Whole-cell proteome of Bacteroides thetaiotaomicron VPI-5482 glucose-metabolism and ppGpp-deficient mutants (rows 1–201 of 807)

Whole-cell lysates of the human gut commensal Bacteroides thetaiotaomicron were compared across wild type and four mutants. RokA is the bacterium's glucokinase, which phosphorylates glucose so it can enter glycolysis. Glucose-6-phosphate dehydrogenase (BT1221, zwf) catalyses the first step of the oxidative pentose phosphate pathway. The ppGpp0 strain cannot make the alarmone (p)ppGpp that drives the stringent response, and the double mutant combines this defect with loss of glucokinase.

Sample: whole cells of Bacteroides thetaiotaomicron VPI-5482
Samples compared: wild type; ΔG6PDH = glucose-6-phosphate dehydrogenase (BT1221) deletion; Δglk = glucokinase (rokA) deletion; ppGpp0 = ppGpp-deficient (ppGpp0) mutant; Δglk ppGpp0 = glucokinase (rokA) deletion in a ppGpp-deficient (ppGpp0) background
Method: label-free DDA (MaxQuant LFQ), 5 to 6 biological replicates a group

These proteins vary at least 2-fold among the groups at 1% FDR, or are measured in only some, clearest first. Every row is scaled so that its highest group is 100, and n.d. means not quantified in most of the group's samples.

gene	protein_id	protein	wild type	ΔG6PDH	Δglk	ppGpp0	Δglk ppGpp0
BT_1871	Q8A6L0	Retaining alpha-galactosidase	21	<1	67	30	100
BT_2623	Q8A4H6	Putative alpha-1,6-mannanase	2	<1	81	<1	100
BT_4298	Q89ZS8	SusC homolog	2	<1	60	5	100
BT_2267	Q8A5H2	Integrase protein	<1	59	100	8	54
zwf	Q8A8E6	Glucose-6-phosphate 1-dehydrogenase (G6PD) (EC 1.1.1.49)	88	<1	51	100	37
BT_2159	Q8A5S9	Putative oxidoreductase	6	3	85	4	100
BT_0885	Q8A9D0	Putative cation efflux pump	4	100	98	4	63
BT_1452	Q8A7S2	Putative outer membrane protein	5	100	81	5	40
BT_1573	Q8A7F1	Porin-like protein	4	100	93	5	53
BT_3568	Q8A1U0	SusD homolog	5	84	100	6	53
BT_3566	Q8A1U2	Glycoamylase-like domain-containing protein	4	94	100	4	60
BT_2570	Q8A4M9	Glutamate decarboxylase (EC 4.1.1.15)	5	100	79	6	44
BT_0884	Q8A9D1	Outer membrane efflux protein oprM	4	93	100	5	56
BT_4688	Q89YP3	Transporter	3	81	100	1	14
BT_1066	Q8A7S3	DUF3575 domain-containing protein	5	100	79	5	52
BT_3024	Q8A3D0	SusC homolog	<1	<1	61	<1	100
BT_0886	Q8A9C9	Putative cation efflux pump	5	100	82	6	49
BT_3567	Q8A1U1	Periplasmic beta-glucosidase	6	100	100	6	58
BT_2086	Q8A600	Choloylglycine hydrolase	6	47	100	10	61
BT_2158	Q8A5T0	Putative dehydrogenase	8	6	99	9	100
BT_3569	Q8A1T9	SusC homolog	5	83	100	6	51
BT_1259	Q8A8A8	Choloylglycine hydrolase	6	100	74	10	66
BT_2156	Q8A5T2	Putative sugar phosphate isomerase/epimerase	4	3	100	4	93
glsA	Q8A4M8	Glutaminase	5	100	79	5	37
BT_4295	Q89ZT1	Putative chitobiase	<1	n.d.	47	<1	100
glaB	Q89ZX0	Alpha-1,3-galactosidase B	12	3	71	15	100
BT_0735	Q8A9T0	Aspartate decarboxylase AsdA	9	100	81	6	32
BT_2259	Q8A5I0	Putative lipoprotein	78	4	10	100	14
BT_0736	Q8A9S9	Uncharacterized transporter BT_0736	9	100	77	5	26
BT_4500	Q89Z77	Fimbrillin family protein	2	100	80	3	33
BT_2260	Q8A5H9	Outer membrane protein Omp121	66	5	8	100	13
BT_1908	Q8A6H6	Lipoprotein	8	100	94	7	55
BT_2573	Q8A4M6	Glutamate/gamma-aminobutyrate anti-porter	5	100	96	8	52
BT_1073	Q8A8U4	DUF4136 domain-containing protein	100	8	2	19	<1
BT_0955	Q8A962	HlyD_D23 domain-containing protein	6	100	84	6	41
BT_4268	Q89ZS9	SusD homolog	<1	n.d.	57	3	100
BT_1552	Q8A7H2	SusC homolog	98	2	3	100	31
BT_4689	Q89YP2	Pullulanase	5	99	100	3	14
BT_2620	Q8A4H9	Alpha-glucosidase	7	6	100	6	86
BT_0954	Q8A963	Putative outer membrane protein	7	100	89	8	48
BT_4480	Q89Z97	Putative cell surface protein	6	7	100	6	46
BT_2083	Q8A603	Lipocalin-like domain-containing protein	5	100	89	5	31
BT_2758	Q8A445	Phosphate-selective porin O and P	9	100	92	10	58
BT_0549	Q8AAB6	Putative thioredoxin	5	100	96	10	67
BT_0656	Q8AA09	RHS repeat protein	n.d.	2	100	2	41
BT_3823	Q8A144	Putative bacterioferritin-related protein	5	100	77	8	36
BT_1819	Q8A6Q7	Winged helix-turn-helix domain-containing protein	4	2	100	4	89
BT_4050	Q8A0H1	beta-galactosidase (EC 3.2.1.23) (Lactase)	11	3	100	7	90
BT_2157	Q8A5T1	3-keto-disaccharide hydrolase	12	11	100	10	83
BT_4677	Q89YQ4	PepSY_like domain-containing protein	8	99	100	12	49
BT_2757	Q8A446	L-asparaginase II	11	100	87	12	52
BT_4690	Q89YP1	Alpha-amylase	10	88	100	9	47
sucC	Q8A9M7	Succinate--CoA ligase [ADP-forming] subunit beta	13	42	100	11	56
BT_2264	Q8A5H5	Outer membrane protein Omp121	100	5	15	59	18
BT_4296	Q89ZT0	MscS mechanosensitive ion channel	n.d.	<1	76	<1	100
BT_2812	Q8A3Z2	Alkyl hydroperoxide reductase C (EC 1.11.1.26) (Peroxiredoxin) (Thioredoxin peroxidase)	9	100	70	12	42
hcp	Q8A9X8	Hydroxylamine reductase	12	100	98	11	43
BT_0778	Q8A9N7	Polyphosphate kinase 2-like protein	14	100	85	13	46
msrA	Q8A4U8	Peptide methionine sulfoxide reductase MsrB (EC 1.8.4.12) (Peptide-methionine (R)-S-oxide reductase)]	19	60	100	10	37
BT_2364	Q8A578	SusC homolog	100	5	6	68	16
BT_1542	Q8A7I2	Putative pyridine nucleotide-disulfide oxidoreductase	11	100	86	13	47
BT_4458	Q89ZB9	pyridoxal kinase (EC 2.7.1.35)	13	100	97	16	69
sucD	Q8A9M8	Succinate--CoA ligase	15	49	100	12	53
BT_2625	Q8A4H4	SusD homolog	11	7	91	7	100
BT_1842	Q8A6N5	Alpha-L-fucosidase	58	6	100	19	98
BT_1218	Q8A8E9	Abasic site processing protein (EC 3.4.-.-)	13	88	100	9	42
BT_2263	Q8A5H6	Putative lipoprotein	100	11	19	62	20
BT_1197	Q8A8H0	RNA polymerase ECF-type sigma factor	4	36	100	13	73
BT_2627	Q8A4H2	Putative cell surface protein, have conserved domain	8	2	80	5	100
BT_3238	Q8A2R7	SusD homolog	100	7	57	66	30
BT_2811	Q8A3Z3	Alkyl hydroperoxide reductase subunit F	11	100	56	11	44
BT_2072	Q8A614	Aconitate hydratase A (EC 4.2.1.3) (Iron-responsive protein-like) (RNA-binding protein)	31	82	100	15	47
BT_0644	Q8AA21	Pyruvate, phosphate dikinase (EC 2.7.9.1)	43	13	58	67	100
BT_2365	Q8A577	SusD homolog	100	3	n.d.	78	7
BT_1986	Q8A699	ribose-5-phosphate isomerase (EC 5.3.1.6)	15	100	79	9	21
BT_0317	Q8AAZ5	SusC homolog	89	8	97	100	47
BT_3469	Q8A237	Probable secreted glycosyl hydrolase	9	16	71	15	100
BT_1435	Q8A7T9	YtxH domain-containing protein	11	100	82	9	32
BT_1971	Q8A6B4	Catalase (EC 1.11.1.6)	16	47	100	17	80
BT_1016	Q8A901	Conserved protein with a conserved patatin-like phospholipase domain	12	100	73	16	39
BT_1896	Q8A6I8	Putative cell surface antigen	2	100	65	6	90
BT_3240	Q8A2R5	SusC homolog	100	2	98	67	41
BT_3736	Q8A1D0	YtxH domain-containing protein	9	59	100	6	22
BT_2380	Q8A562	Putative oxidoreductase	7	9	19	30	100
BT_0784	Q8A9N1	Putative RNA-binding protein	10	8	100	16	41
BT_2070	Q8A616	Citrate synthase	36	90	100	17	46
BT_2810	Q8A3Z4	Metallophosphoesterase	6	n.d.	99	9	100
BT_2624	Q8A4H5	DUF4361 domain-containing protein	15	6	79	7	100
BT_2755	Q8A448	Aspartate ammonia-lyase	12	100	69	16	50
BT_1042	Q8A8X5	SusC homolog	62	7	61	83	100
BT_3169	Q8A2Y6	Alpha-xylosidase	43	4	95	51	100
BT_3773	Q8A193	Alpha-1,2-mannosidase, putative	26	12	73	28	100
BT_1219	Q8A8E8	Putative peroxidase family protein	100	18	54	92	50
BT_0461	Q8AAK3	Beta-galactosidase	4	n.d.	77	2	100
BT_1576	Q8A7E8	Putative Pirin family protein	17	100	71	18	38
BT_2262	Q8A5H7	DUF5012 domain-containing protein	100	11	21	66	20
BT_1324	Q8A850	Phosphate-binding protein	6	100	72	n.d.	25
BT_4676	Q89YQ5	Putative periplasmic protein	10	100	91	12	35
BT_1555	Q8A7G9	2-nitropropane dioxygenase-like dioxygenase	18	100	75	17	64
BT_2071	Q8A615	Isocitrate dehydrogenase	38	98	100	19	47
BT_2629	Q8A4H0	Putative alpha-1,2-mannosidase	30	12	85	32	100
BT_4244	Q89ZX7	Peptidase M60 domain-containing protein	5	7	100	2	54
BT_0956	Q8A961	ABC transporter permease	n.d.	100	81	7	36
BT_1574	Q8A7F0	Putative outer membrane protein	85	18	29	100	40
BT_0309	Q8AB03	Dihydrolipoyl dehydrogenase (EC 1.8.1.4)	16	100	75	15	42
BT_3767	Q8A199	Lactaldehyde reductase	67	13	66	100	81
BT_3737	Q8A1C9	YtxH domain-containing protein	7	100	97	7	35
BT_0898	Q8A9B7	ATP-dependent Clp protease	18	21	73	51	100
BT_1820	Q8A6Q6	Pyruvate dehydrogenase	14	64	28	56	100
BT_1040	Q8A8X7	SusC homolog	59	10	53	57	100
BT_0312	Q8AB00	2-oxoisovalerate dehydrogenase beta subunit	19	98	100	17	47
BT_0540	Q8AAC5	Putative exopolyphosphatase	12	87	100	8	45
gpmA2	Q8A765	2,3-bisphosphoglycerate-dependent phosphoglycerate mutase 2	17	100	81	19	38
BT_3392	Q8A2B3	Nitroreductase	21	87	100	23	72
BT_3998	Q8A0M3	GTP pyrophosphokinase	93	100	67	n.d.	3
BT_1761	Q8A6W5	DUF4960 domain-containing protein	100	39	24	13	42
BT_1008	Q8A909	Xylanase	17	66	100	13	50
BT_1502	Q8A7M2	DUF4988 domain-containing protein	19	14	100	29	60
BT_1911	Q8A6H3	7-alpha-hydroxysteroid dehydrogenase	16	89	100	16	64
BT_4395	Q89ZI2	O-GlcNAcase BT_4395	24	13	69	31	100
BT_4240	Q89ZY1	APH domain-containing protein	44	16	83	63	100
BT_0854	Q8A9G1	DNA methylase	11	95	100	8	12
BT_0970	Q8A947	D-ribitol-5-phosphate phosphatase	23	16	82	28	100
BT_1927	Q8A6F7	Lipoprotein	4	100	15	4	5
BT_0318	Q8AAZ4	SusD homolog	91	9	99	100	46
BT_1036	Q8A8Y1	Coagulation factor 5/8 type, C-terminal	42	8	44	51	100
BT_1762	Q8A6W4	SusD homolog	100	43	26	14	50
BT_4553	Q89Z24	NAD-dependent epimerase/dehydratase	17	89	100	18	52
BT_3790	Q8A176	DUF4361 domain-containing protein	23	5	70	24	100
BT_1760	Q8A6W6	Glycoside hydrolase family 32	100	30	28	13	54
BT_1449	Q8A7S5	Biotin carboxylase (EC 6.3.4.14) (Acetyl-coenzyme A carboxylase biotin carboxylase subunit A)	23	52	100	22	82
BT_1450	Q8A7S4	Propionyl-CoA carboxylase beta chain	21	54	100	25	80
BT_1006	Q8A911	Putative nitroreductase	14	100	78	16	42
BT_0311	Q8AB01	Dihydrolipoamide acetyltransferase component of pyruvate dehydrogenase complex (EC 2.3.1.-)	18	96	100	18	45
BT_1439	Q8A7T5	SusD homolog	26	91	100	28	65
BT_3519	Q8A1Y9	SusC homolog	88	n.d.	12	100	64
BT_2493	Q8A4V4	ROK family transcriptional repressor, with glucokinase domain	91	33	3	100	n.d.
BT_0459	Q8AAK5	Beta-hexosaminidase	28	18	95	30	100
BT_3769	Q8A197	DUF4890 domain-containing protein	45	100	38	36	8
BT_3791	Q8A175	Concanavalin A-like lectin/glucanase	21	12	83	19	100
BT_2662	Q8A4D7	Alpha-galactosidase (EC 3.2.1.22) (Melibiase)	34	22	70	28	100
BT_3787	Q8A179	IPT/TIG domain-containing protein	23	8	73	29	100
BT_4456	Q89ZC1	Putative electron transport protein	25	100	95	22	46
BT_3789	Q8A177	SusD homolog	17	9	79	14	100
BT_3852	Q8A119	Major outer membrane protein OmpA	18	100	86	21	58
BT_2401	Q8A543	Threonine synthase (EC 4.2.3.1)	68	52	16	100	30
BT_4246	Q89ZX5	SusD homolog	14	n.d.	100	7	74
BT_1763	Q8A6W3	SusC homolog	100	28	25	13	48
BT_1887	Q8A6J4	Putative RNA-binding protein rbpA	22	15	100	19	37
BT_1667	Q8A758	Antitoxin	5	100	91	7	16
BT_2450	Q8A4Z7	DUF4382 domain-containing protein	10	9	100	10	71
BT_0502	Q8AAG3	TonB-dependent outer membrane receptor	99	50	12	100	24
BT_1553	Q8A7H1	SusD homolog	100	5	14	95	27
BT_3413	Q8A292	DUF5723 domain-containing protein	82	8	15	100	31
BT_0483	Q8AAI1	SusC homolog	35	18	100	44	91
BT_2626	Q8A4H3	SusC homolog	26	9	85	16	100
BT_3971	Q8A0Q0	Glutathione peroxidase	24	90	100	31	55
BT_0484	Q8AAI0	SusD homolog	29	19	100	18	100
BT_1694	Q8A731	Transporter, AcrB/D/F family	25	90	100	27	77
BT_2403	Q8A541	Aspartokinase/homoserine dehydrogenase	71	57	19	100	38
pdxH	Q8A7E7	Pyridoxine/pyridoxamine 5'-phosphate oxidase	19	100	76	18	53
BT_3239	Q8A2R6	SusC homolog	100	7	55	69	27
BT_2437	Q8A510	DUF4136 domain-containing protein	16	100	89	23	55
BT_1695	Q8A730	Outer membrane efflux protein	27	76	100	23	83
BT_2388	Q8A554	ATP-binding protein	17	100	49	7	19
BT_1330	Q8A844	HdeD family acid-resistance protein	13	100	85	14	69
BT_4188	Q8A033	Enoyl-[acyl-carrier-protein] reductase	82	54	29	100	33
BT_4493	Q89Z84	Putative sugar nucleotide epimerase	25	100	89	23	33
BT_4488	Q89Z89	DNA-(apurinic or apyrimidinic site) lyase (EC 4.2.99.18)	9	31	73	11	100
BT_1043	Q8A8X4	SusD homolog	60	8	58	92	100
BT_2170	Q8A5R8	Lipoprotein	31	14	56	44	100
BT_1575	Q8A7E9	Putative dehydrogenase	28	100	76	30	70
BT_4649	Q89YT2	DUF4890 domain-containing protein	40	100	35	39	10
BT_4243	Q89ZX8	Glycosyl hydrolase family 109 protein 1	30	16	100	36	90
BT_1320	Q8A854	Phosphate-specific transport system accessory protein PhoU	24	100	99	22	57
BT_1039	Q8A8X8	SusD homolog	56	13	59	50	100
BT_0680	Q8A9Y5	Cation efflux system protein czcA	100	81	26	75	8
BT_1440	Q8A7T4	SusC homolog	29	99	100	30	67
BT_1448	Q8A7S6	Biotin carboxyl carrier protein	20	44	100	20	61
BT_4455	Q89ZC2	Oxidoreductase, putative glycolate oxidase	24	94	100	23	42
BT_1185	Q8A8I2	OmpA-related protein	72	22	83	70	100
BT_1831	Q8A6P6	YkuD domain-containing protein	26	100	88	18	40
BT_1935	Q8A6E9	HEAT repeat domain-containing protein	11	12	76	13	100
BT_1693	Q8A732	Periplasmic linker protein, putative multidrug resistance protein	27	81	100	28	80
BT_0455	Q8AAK9	Sialidase (Neuraminidase)	22	18	100	22	84
BT_2402	Q8A542	Phosphoglycerate mutase	73	41	14	100	24
BT_1383	Q8A7Z1	Oxidoreductase, aldo/keto reductase	19	100	71	17	31
BT_4713	Q89YL8	Glycoside hydrolase family 29	18	11	64	18	100
BT_3792	Q8A174	Putative alpha-1,6-mannanase	20	11	81	19	100
BT_3788	Q8A178	SusC homolog	31	13	78	34	100
BT_1453	Q8A7S1	L-lactate permease	22	73	100	22	56
BT_4336	Q89ZP0	Thioredoxin reductase (EC 1.8.1.9)	35	88	100	28	48
BT_1625	Q8A7A0	Putative exported fucosidase	45	21	88	59	100
BT_1697	Q8A728	Pyruvate carboxylase subunit B	51	29	74	57	100
BT_4220	Q8A001	Flotillin-like protein	99	21	100	93	96
BT_1091	Q8A8S6	Cation-transporting ATPase pacS	37	100	96	27	55
BT_1554	Q8A7H0	Alanine dehydrogenase (EC 1.4.1.1)	100	97	67	23	37
BT_1069	Q8A8U8	ParB domain-containing protein	49	22	62	52	100
BT_4005	Q8A0L6	NigD-like protein	17	38	30	100	45
BT_1337	Q8A837	Putative aminopeptidase C	100	19	74	78	57
BT_1192	Q8A8H5	Putative xylanase	60	23	81	65	100

Glucose-6-phosphate dehydrogenase is essentially not detected in the ΔG6PDH strain, which confirms the deletion. The glucokinase and G6PDH mutants share a shift: glutamate decarboxylase, glutaminase, aspartate decarboxylase, a cation efflux system (BT_0884–BT_0886) and the SusC/SusD locus at BT_3566–BT_3569 are all higher in both. Several other polysaccharide-utilisation proteins and glycosidases (BT_1871, BT_2623, BT_3024, BT_4295, BT_4298) peak in the Δglk strains, most strongly when ppGpp is also absent; each mutant is a separately constructed strain.